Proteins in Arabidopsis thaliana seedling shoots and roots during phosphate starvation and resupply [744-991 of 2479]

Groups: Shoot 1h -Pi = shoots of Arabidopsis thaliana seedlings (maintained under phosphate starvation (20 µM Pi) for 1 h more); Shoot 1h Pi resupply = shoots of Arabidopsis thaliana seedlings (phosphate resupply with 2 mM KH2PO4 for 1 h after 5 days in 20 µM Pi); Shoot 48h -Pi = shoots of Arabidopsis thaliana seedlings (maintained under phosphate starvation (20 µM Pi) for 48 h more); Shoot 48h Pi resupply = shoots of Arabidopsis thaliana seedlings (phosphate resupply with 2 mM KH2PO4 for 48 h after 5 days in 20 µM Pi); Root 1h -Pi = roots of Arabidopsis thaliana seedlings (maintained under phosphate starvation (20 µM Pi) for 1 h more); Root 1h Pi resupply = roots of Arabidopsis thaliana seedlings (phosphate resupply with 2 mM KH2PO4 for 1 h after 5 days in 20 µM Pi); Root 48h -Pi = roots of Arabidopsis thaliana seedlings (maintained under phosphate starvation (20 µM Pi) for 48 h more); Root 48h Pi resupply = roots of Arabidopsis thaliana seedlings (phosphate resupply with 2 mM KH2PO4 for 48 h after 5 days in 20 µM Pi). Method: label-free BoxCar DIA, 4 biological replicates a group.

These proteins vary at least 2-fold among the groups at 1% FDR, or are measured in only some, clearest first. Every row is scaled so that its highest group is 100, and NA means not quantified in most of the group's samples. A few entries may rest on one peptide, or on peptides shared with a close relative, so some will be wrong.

symbol,name,Shoot 1h -Pi,Shoot 1h Pi resupply,Shoot 48h -Pi,Shoot 48h Pi resupply,Root 1h -Pi,Root 1h Pi resupply,Root 48h -Pi,Root 48h Pi resupply
OASB,"Cysteine synthase, chloroplastic/chromoplastic",93,100,98,80,33,29,37,32
PPL1,"PsbP-like protein 1, chloroplastic",76,100,70,67,8,5,11,7
At4g13200,"Uncharacterized protein At4g13200, chloroplastic",66,81,100,50,12,7,9,7
At2g37240,"Thioredoxin-like protein AAED1, chloroplastic",55,91,100,39,NA,NA,4,NA
PME61,Probable pectinesterase/pectinesterase inhibitor 61,79,70,100,76,19,14,15,15
FKFBP,"6-phosphofructo-2-kinase/fructose-2,6-bisphosphatase",68,87,66,100,23,15,28,34
At3g15450,Aluminum induced protein with YGL and LRDR motifs,NA,NA,18,100,19,15,11,43
At3g26460,Major latex protein-like,89,100,73,92,24,25,34,29
CLPT1,"ATP-dependent Clp protease ATP-binding subunit CLPT1, chloroplastic",71,100,97,89,24,21,21,38
SBT1.4,Subtilisin-like protease SBT1.4,35,38,32,26,100,83,77,76
HP30-2,Chloroplastic import inner membrane translocase subunit HP30-2,75,100,93,88,24,27,34,24
PME25,Probable pectinesterase/pectinesterase inhibitor 25,75,76,62,100,26,24,27,21
AT3G52500.1,,100,97,89,98,35,37,30,32
RPS19,Small ribosomal subunit protein uS19m,25,23,30,36,90,87,96,100
PAL1,Phenylalanine ammonia-lyase 1,38,38,41,19,74,88,100,60
At3g52470,(thale cress) hypothetical protein,44,34,43,16,83,89,83,100
RPL3B,Large ribosomal subunit protein uL3m,21,21,30,30,95,99,100,80
AHA7,"ATPase 7, plasma membrane-type",23,41,19,7,89,83,100,83
CASP3,Casparian strip membrane protein 3,32,9,100,NA,70,64,81,64
CAND7,Protein CANDIDATE G-PROTEIN COUPLED RECEPTOR 7,24,10,38,21,100,81,83,83
ATG18C/ATG18D,Autophagy-related protein 18c,31,24,44,19,93,93,81,100
At5g57610,Protein kinase domain-containing protein,100,81,83,31,37,48,44,12
RNC1,"Ribonuclease III domain-containing protein RNC1, chloroplastic",23,16,15,100,5,5,6,9
RH26,DEAD-box ATP-dependent RNA helicase 26,13,20,23,100,16,21,19,17
At5g27560,"DUF1995 domain protein, putative (DUF1995)",60,98,56,100,NA,7,NA,11
ACCT1,Acetyl-CoA acetyltransferase 1,37,35,40,29,83,96,100,81
ENO1,"Enolase 1, chloroplastic",33,40,38,30,83,83,96,100
At1g29530,At1g29530,84,69,77,100,17,9,24,12
CYP71A19,Cytochrome P450 71A19,NA,NA,52,NA,20,13,100,51
CYP76C4/CYP76C2,Cytochrome P450 76C4,91,90,100,50,NA,NA,5,NA
At3g60810,(thale cress) hypothetical protein,78,100,93,63,18,11,12,14
TGD2,"Protein TRIGALACTOSYLDIACYLGLYCEROL 2, chloroplastic",78,100,94,86,28,32,34,30
ADS3,"Palmitoyl-monogalactosyldiacylglycerol delta-7 desaturase, chloroplastic",13,15,9,100,NA,6,NA,9
LGALDH,L-galactose dehydrogenase,77,93,90,100,20,25,27,24
At4g33760,"Aspartate--tRNA ligase, chloroplastic/mitochondrial",78,99,94,100,25,37,36,32
At5g03345,Membrane magnesium transporter,NA,NA,16,16,100,97,71,81
At1g18980,Germin-like protein subfamily T member 2,30,26,21,15,90,100,82,100
HISN1A,"ATP phosphoribosyltransferase 1, chloroplastic",83,100,86,67,34,29,30,26
At1g23170,Uncharacterized protein,16,15,22,13,95,100,98,63
At1g66800,NAD(P)-binding Rossmann-fold superfamily protein,16,16,18,18,82,57,65,100
IGMT5,Indole glucosinolate O-methyltransferase 5,44,28,25,31,92,100,95,95
RD21B,Probable cysteine protease RD21B,39,37,34,23,96,100,89,86
NAGK,"Acetylglutamate kinase, chloroplastic",90,100,86,100,34,30,33,35
SIP2-1,Probable aquaporin SIP2-1,32,18,26,20,99,100,96,68
At4g11175,"Translation initiation factor IF-1, chloroplastic",55,85,53,100,NA,12,23,5
PNSL5,"Photosynthetic NDH subunit of lumenal location 5, chloroplastic",94,100,85,96,32,30,36,32
SCPL48,Serine carboxypeptidase-like 48,29,26,32,18,100,78,59,46
TBL37,Protein trichome birefringence-like 37,93,67,100,45,32,17,24,26
At1g29660,GDSL esterase/lipase At1g29660,83,100,75,77,8,7,14,10
SYP121,Syntaxin-121,70,78,100,63,34,27,33,33
RH39,DEAD-box ATP-dependent RNA helicase 39,10,21,5,100,5,7,6,10
CYP71A20,Cytochrome P450 71A20,19,18,10,14,87,62,38,100
TIC22,"Protein TIC 22, chloroplastic",68,72,90,100,33,22,29,31
AAO1,Indole-3-acetaldehyde oxidase,40,33,32,36,95,100,98,97
RPP8,Disease resistance protein RPP8,54,86,46,100,8,8,19,18
AT5G08540.1,,99,97,100,100,32,33,28,26
PER71,Peroxidase 71,88,69,72,100,21,22,25,41
STO9,Cytosolic sulfotransferase 9,48,100,35,17,6,11,10,10
CRK27,Cysteine-rich receptor-like protein kinase 27,17,9,22,NA,100,75,88,66
SWEET16,Bidirectional sugar transporter SWEET16,29,23,18,9,100,53,55,62
UGT78D2,Flavonol 3-O-glucosyltransferase,88,92,100,74,33,36,33,29
PHT2-1,"Inorganic phosphate transporter 2-1, chloroplastic",68,100,64,61,3,14,10,14
At1g70820,"phosphoglucomutase (alpha-D-glucose-1,6-bisphosphate-dependent)",100,92,90,78,NA,NA,15,NA
MBF1A,Multiprotein-bridging factor 1a,34,31,32,100,11,8,16,19
PAE2,Proteasome subunit alpha type-5-B,23,21,40,21,78,100,77,71
At5g23400,(thale cress) hypothetical protein,90,100,73,78,28,31,36,24
VHA-d1,V-type proton ATPase subunit d1,34,34,36,25,96,88,100,87
At2g41040,"Uncharacterized methyltransferase At2g41040, chloroplastic",83,84,100,82,29,23,31,26
GSTU20,Glutathione S-transferase U20,99,100,96,67,33,29,35,28
PER24,Peroxidase 24,17,22,20,14,100,80,89,68
DABB1,Stress-response A/B barrel domain-containing protein DABB1,100,68,NA,NA,NA,3,5,6
ADPG2,Polygalacturonase ADPG2,100,86,67,28,6,7,15,10
TIC214,Protein TIC 214,69,100,87,67,28,26,31,23
At4g29680,Alkaline-phosphatase-like family protein,44,41,44,31,100,97,83,81
At3g15590,"Pentatricopeptide repeat-containing protein At3g15590, mitochondrial",100,37,96,35,15,16,12,12
At5g02940,Putative ion channel POLLUX-like 1,82,94,82,100,28,19,17,22
At3g19430,Late embryogenesis abundant protein-related / LEA protein-like protein,16,6,21,3,80,100,82,74
BXL1,Beta-D-xylosidase 1,35,39,33,100,20,17,23,26
MIND1,"Septum site-determining protein minD homolog, chloroplastic",79,95,63,100,25,19,15,16
MTERF5,"Transcription termination factor MTERF5, chloroplastic",62,93,86,100,21,18,19,23
At4g32260,ATPase b'-subunit,50,100,90,48,14,NA,4,3
PMI2/PMI1,Mannose-6-phosphate isomerase 2,82,100,83,65,12,29,28,22
JAL10,Jacalin-related lectin 10,39,39,25,23,100,86,63,80
ABCG37,ABC transporter G family member 37,18,21,18,14,100,86,89,75
GAD2,Glutamate decarboxylase 2,93,100,89,94,41,35,36,36
STP13,Sugar transport protein 13,100,65,98,60,23,19,20,29
MLP43,MLP-like protein 43,78,100,97,55,28,26,28,31
WHY1,"Single-stranded DNA-binding protein WHY1, chloroplastic",96,80,70,100,25,27,27,29
AT1G05240.1,,30,27,29,16,100,93,77,64
TSB1,"Tryptophan synthase beta chain 1, chloroplastic",87,84,95,100,35,30,41,33
At1g67360,REF/SRPP-like protein At1g67360,68,100,100,19,86,84,62,37
SPS1,Sucrose-phosphate synthase 1,90,92,100,77,43,38,47,27
At5g19140,(thale cress) hypothetical protein,100,86,86,76,12,30,15,20
ARASP,"Membrane metalloprotease ARASP, chloroplastic",58,70,98,100,7,5,12,9
At5g61820,Stress up-regulated Nod 19 protein,98,68,100,40,32,29,32,20
CYP18-4,Peptidyl-prolyl cis-trans isomerase CYP18-4,37,39,41,24,72,95,87,100
AKR4C9,"NADPH-dependent aldo-keto reductase, chloroplastic",57,48,100,40,9,15,12,9
At5g26280,AT5g26280/T19G15_130,36,31,21,19,75,63,58,100
FLS3,Flavonol synthase 3,22,22,13,NA,100,99,96,61
At1g02020,Nitroreductase family protein,88,100,86,81,25,20,27,21
SAM2,S-adenosylmethionine synthase 2,24,26,26,30,100,86,91,73
AAO,L-ascorbate oxidase,64,100,74,51,3,3,5,4
At5g64030,Probable methyltransferase PMT26,14,13,21,27,100,92,74,78
BGAL10,Beta-galactosidase 10,82,100,84,60,36,40,32,30
PME18,Pectinesterase/pectinesterase inhibitor 18,39,33,24,26,92,100,73,91
FYPP1,Phytochrome-associated serine/threonine-protein phosphatase 1,23,33,26,27,78,100,81,100
2ODDC23.2,Homoarginine-6-hydroxylase 2-ODD-C23.2,73,92,44,100,15,21,18,23
CRY1,Cryptochrome-1,70,65,65,100,22,20,20,36
At2g44210,At2g44210/F4I1.2,82,93,94,100,NA,NA,10,18
UGT71C2,UDP-glycosyltransferase 71C2,NA,NA,NA,19,85,18,78,100
At1g30880,Uncharacterized protein,19,15,9,100,19,42,52,50
SEOB,Protein SIEVE ELEMENT OCCLUSION B,59,45,53,24,92,89,100,75
FAMT,Farnesoic acid carboxyl-O-methyltransferase,89,89,100,98,18,17,16,25
PER52,Peroxidase 52,100,91,77,50,32,13,27,35
LPE1,"Protein LOW PHOTOSYNTHETIC EFFICIENCY 1, chloroplastic",34,48,25,100,NA,NA,NA,NA
psaD1,"Photosystem I reaction center subunit II-1, chloroplastic",14,100,54,16,NA,NA,NA,NA
ADK2,Adenosine kinase 2,41,41,41,34,96,100,92,94
PARG2,Probable poly(ADP-ribose) glycohydrolase 2,100,86,99,52,17,4,30,17
NSP3,Thiohydroximate-O-sulfate sulfur/sulfate-lyase (nitrile-forming) NSP3,45,31,28,20,86,77,100,61
TOC159,"Translocase of chloroplast 159, chloroplastic",47,55,48,100,27,27,34,28
GULLO2,L-gulonolactone oxidase 2,30,23,18,23,68,50,65,100
LIGB,Extradiol ring-cleavage dioxygenase,46,36,23,25,81,84,92,100
AT5G16520.1,,33,38,40,21,90,100,88,74
RIDA,"Reactive Intermediate Deaminase A, chloroplastic",71,83,100,77,36,40,37,40
FAP1,Fatty-acid-binding protein 1,86,97,100,82,29,30,31,31
AT5G54370.1,,14,6,9,8,85,88,56,100
WIN1,"Acetylornithine aminotransferase, chloroplastic/mitochondrial",87,100,88,98,38,34,35,33
MSR4,"Peptide methionine sulfoxide reductase A4, chloroplastic",64,93,70,100,23,29,31,32
At3g47200,UPF0481 protein At3g47200,NA,15,NA,18,77,59,95,100
AT5G40510.1,,31,27,27,23,84,90,79,100
RPS14C,Small ribosomal subunit protein uS11x,7,9,10,10,34,62,53,100
RIBA1,"Bifunctional riboflavin biosynthesis protein RIBA 1, chloroplastic",71,77,75,100,29,27,31,31
HOZ,"Non-canonical heme oxygenase HOZ, chloroplastic",89,100,65,73,27,21,21,25
CHI-B,Basic endochitinase B,45,36,39,20,96,91,100,79
CDA1,Cytidine deaminase 1,32,24,27,28,100,88,79,88
MBP1,Myrosinase-binding protein 1,50,36,58,100,NA,NA,5,NA
BFRUCT4,"Acid beta-fructofuranosidase 4, vacuolar",32,34,28,39,100,89,83,82
At4g37550,Acetamidase/Formamidase family protein,74,100,96,77,14,13,21,26
At1g17710,Inorganic pyrophosphatase 2,69,65,100,NA,27,12,37,NA
BXL4,Beta-D-xylosidase 4,74,100,73,95,31,27,31,31
EXO,Protein EXORDIUM,99,87,99,100,28,28,28,13
VTC4,Inositol-phosphate phosphatase,100,99,100,59,45,43,51,25
FLR1,Leucine-rich repeat protein FLOR 1,85,62,100,74,24,21,23,22
SBP2,Selenium-binding protein 2,83,91,100,74,33,35,39,40
PAP5,"Probable plastid-lipid-associated protein 5, chloroplastic",97,98,100,77,8,12,18,20
At5g28840,"GDP-mannose 3,5-epimerase",87,100,92,91,34,33,34,34
BCB,Blue copper protein,100,64,49,65,13,13,28,26
OMT1,Flavone 3'-O-methyltransferase 1,33,35,37,35,91,91,100,93
BGAL8,Beta-galactosidase 8,88,100,88,69,24,12,15,14
NIFU2,"NifU-like protein 2, chloroplastic",19,58,53,100,17,5,8,18
TIR,Toll/interleukin-1 receptor-like protein,97,72,68,100,10,15,14,6
BGLU46,Beta-glucosidase 46,27,19,23,21,69,47,63,100
CSD2,"Superoxide dismutase [Cu-Zn] 2, chloroplastic",21,22,17,20,100,99,75,53
BGAL6,Beta-galactosidase 6,85,100,79,74,32,32,35,32
SRPP,Protein SEED AND ROOT HAIR PROTECTIVE PROTEIN,35,33,33,20,100,76,80,61
At5g44380,Berberine bridge enzyme-like 24,37,29,26,26,100,87,85,71
TOM2A,Tobamovirus multiplication protein 2A,94,100,94,32,26,17,49,22
PTAC5,"Protein disulfide isomerase pTAC5, chloroplastic",88,100,72,65,23,15,14,20
At5g03660,Uncharacterized protein,100,49,49,36,13,5,8,9
PPRD2,Polyprenal reductase 2,21,27,32,24,66,79,74,100
At3g24190,AT3g24190/MUJ8_17,64,76,60,100,26,16,20,22
SS2,"Starch synthase 2, chloroplastic/amyloplastic",93,100,86,81,23,21,25,20
JAL34,Jacalin-related lectin 34,45,43,30,30,86,83,75,100
At2g22230,3-hydroxyacyl-[acyl-carrier-protein] dehydratase,81,82,89,100,28,34,30,24
CSLG3,Cellulose synthase-like protein G3,32,67,34,100,NA,2,NA,3
PAP22,Purple acid phosphatase 22,62,45,63,19,100,70,76,56
At1g36320,Uncharacterized protein,78,33,39,100,NA,NA,NA,6
SECA1,"Protein translocase subunit SECA1, chloroplastic",62,72,72,100,10,11,14,22
APR3,"5'-adenylylsulfate reductase 3, chloroplastic",59,72,55,100,36,42,24,45
At1g56680,chitinase,9,10,18,11,96,100,83,60
NAGLU,Alpha-N-acetylglucosaminidase,85,100,83,87,30,29,36,33
SKL2,"Probable inactive shikimate kinase like 2, chloroplastic",47,81,59,100,NA,NA,NA,12
FBA8,"Fructose-bisphosphate aldolase 8, cytosolic",50,49,44,34,85,100,89,92
GNAT7,"GCN5-related N-acetyltransferase 7, chloroplastic",53,100,47,74,7,NA,NA,NA
FPS1,"Farnesyl pyrophosphate synthase 1, mitochondrial",46,52,41,38,95,100,92,88
REM1.4,Remorin 1.4,31,35,28,13,100,85,86,67
XTH18,Probable xyloglucan endotransglucosylase/hydrolase protein 18,100,95,84,58,35,31,36,36
ABCB28,ABC transporter B family member 28,85,78,92,100,47,28,24,25
ChiC,Class V chitinase,82,73,74,26,67,73,100,52
SUS4,Sucrose synthase 4,25,22,17,18,61,100,62,65
At2g05540,AT2G05540 protein,61,50,54,100,5,NA,NA,6
TIC40,"Protein TIC 40, chloroplastic",100,53,44,45,6,11,12,10
RPL13B,Large ribosomal subunit protein eL13z,39,36,38,62,96,100,77,97
At2g39518,CASP-like protein 4D2,19,13,20,17,100,84,79,98
RPL15A/RPL15B,Large ribosomal subunit protein eL15z,43,37,35,61,92,100,81,95
MAM3,"Methylthioalkylmalate synthase 3, chloroplastic",40,36,30,34,75,86,83,100
ARP1,Large ribosomal subunit protein uL3z,39,39,34,68,87,100,76,90
AT4G00860.1,,36,28,24,19,79,98,100,62
RPL10A,Large ribosomal subunit protein uL16z,40,43,41,63,97,100,91,95
DSEL,Phospholipase A1-IIgamma,8,22,20,21,92,100,62,58
GSTF6,Glutathione S-transferase F6,91,67,100,72,26,24,27,37
DTX46,"Protein DETOXIFICATION 46, chloroplastic",71,74,100,51,9,10,7,9
RPL5,Large ribosomal subunit protein uL5c,60,53,36,100,20,10,9,15
NIT3,Nitrilase 3,41,27,34,26,82,75,84,100
CYP708A2,Cytochrome P450 708A2,37,40,22,20,92,100,70,92
At1g54890,Uncharacterized protein At1g54890,23,24,7,12,95,74,55,100
At3g23510,Amine oxidase domain-containing protein,19,4,23,29,64,59,62,100
DVR,"Divinyl chlorophyllide a 8-vinyl-reductase, chloroplastic",100,100,88,43,7,14,10,13
AHL23,AT-hook motif nuclear-localized protein 23,13,NA,23,20,43,40,100,70
At5g51880,Fe2OG dioxygenase domain-containing protein,33,100,43,14,13,16,10,13
At1g51830,non-specific serine/threonine protein kinase,NA,72,10,76,59,100,88,54
At1g68300,(thale cress) hypothetical protein,15,12,11,NA,76,100,95,97
MORF5/MORF6,"Multiple organellar RNA editing factor 5, chloroplastic/mitochondrial",62,49,25,100,20,7,13,29
SAL3,"Probable 3'(2'),5'-bisphosphate nucleotidase 3",49,59,68,30,74,88,100,94
At3g15180,ARM repeat superfamily protein,43,36,53,20,85,89,95,100
CAR10,Protein C2-DOMAIN ABA-RELATED 10,42,35,45,30,96,93,88,100
EMB2247,"Valine--tRNA ligase, chloroplastic/mitochondrial 2",86,84,100,88,22,12,20,13
DIR6,Dirigent protein 6,62,49,48,30,91,96,100,100
MPC3,Mitochondrial pyruvate carrier 3,25,13,29,20,69,100,57,69
AZI1,pEARLI1-like lipid transfer protein 1,83,100,46,50,9,6,9,10
LSF1,"Phosphoglucan phosphatase LSF1, chloroplastic",78,89,100,79,15,29,14,18
AT3G09690.1,,NA,NA,NA,10,95,100,85,83
FAB2,"Stearoyl-[acyl-carrier-protein] 9-desaturase 7, chloroplastic",54,59,56,100,26,29,24,26
AT1G60850.1,,100,49,62,34,12,9,8,8
ARASP2,"Probable membrane metalloprotease ARASP2, chloroplastic",78,68,58,100,NA,12,NA,9
At4g33360,Uncharacterized protein At4g33360,38,33,36,41,100,85,87,88
At5g11330,FAD-binding domain-containing protein,87,88,100,90,24,25,27,18
At3g07570,Cytochrome b561 and DOMON domain-containing protein At3g07570,51,51,38,31,100,96,86,93
At1g76160,"Pectinesterase, putative",88,100,75,96,37,34,37,43
DAPB3,"Dihydrodipicolinate reductase-like protein CRR1, chloroplastic",67,67,100,52,47,38,38,13
FOX1,Berberine bridge enzyme-like 3,100,84,74,69,16,22,25,30
SARD4,Protein SAR DEFICIENT 4,72,81,100,53,18,21,19,18
AT1G34540.1,,15,39,19,20,71,97,95,100
RABA5C,Ras-related protein RABA5c,42,38,97,100,37,4,32,46
SYD,Chromatin structure-remodeling complex protein SYD,20,26,29,18,100,85,97,77
At2g30660,Probable 3-hydroxyisobutyryl-CoA hydrolase 3,70,100,69,91,16,NA,9,10
TRX5,Thioredoxin H5,61,52,69,28,96,94,96,100
PYR4,"Dihydroorotase, mitochondrial",37,39,42,31,92,99,84,100
At1g19450,Sugar transporter ERD6-like 4,27,27,32,21,100,87,52,77
GPAT4,Glycerol-3-phosphate 2-O-acyltransferase 4,55,72,46,100,30,16,33,16
LACS1,Long chain acyl-CoA synthetase 1,55,100,50,59,8,6,65,NA
PAH1,Phosphatidate phosphatase PAH1,89,63,100,68,31,30,33,28
UXS5,UDP-glucuronic acid decarboxylase 5,42,40,41,38,100,92,99,100
CAD8,Cinnamyl alcohol dehydrogenase 8,78,48,100,56,7,15,12,8
AT4G16060.1,,87,100,76,76,33,34,34,40
At1g48460,Uncharacterized protein,100,88,70,81,32,31,24,26
FLN1,"Fructokinase-like 1, chloroplastic",51,54,47,100,NA,NA,NA,2
PDF1A,"Peptide deformylase 1A, chloroplastic/mitochondrial",71,92,78,100,30,32,35,29
CEP3,KDEL-tailed cysteine endopeptidase CEP3,58,100,70,100,15,12,19,21
SQE4,Squalene epoxidase 4,49,52,19,26,100,92,79,78
ICS1,"Isochorismate synthase 1, chloroplastic",81,74,100,25,24,19,20,19
GAMMACA3,"Gamma carbonic anhydrase 3, mitochondrial",45,23,41,28,89,100,74,95
KING1,SNF1-related protein kinase regulatory subunit gamma-1,46,44,35,36,83,89,78,100
PDLP3,Plasmodesmata-located protein 3,72,100,57,56,8,16,8,10
FRO4,Ferric reduction oxidase 4,25,31,23,17,96,100,84,92
At1g66520,"Methionyl-tRNA formyltransferase, mitochondrial",100,73,91,82,10,23,13,26
At3g05100,Methyltransferase type 12 domain-containing protein,100,NA,NA,29,19,3,10,12
TOC33,"Translocase of chloroplast 33, chloroplastic",60,67,52,100,8,8,8,19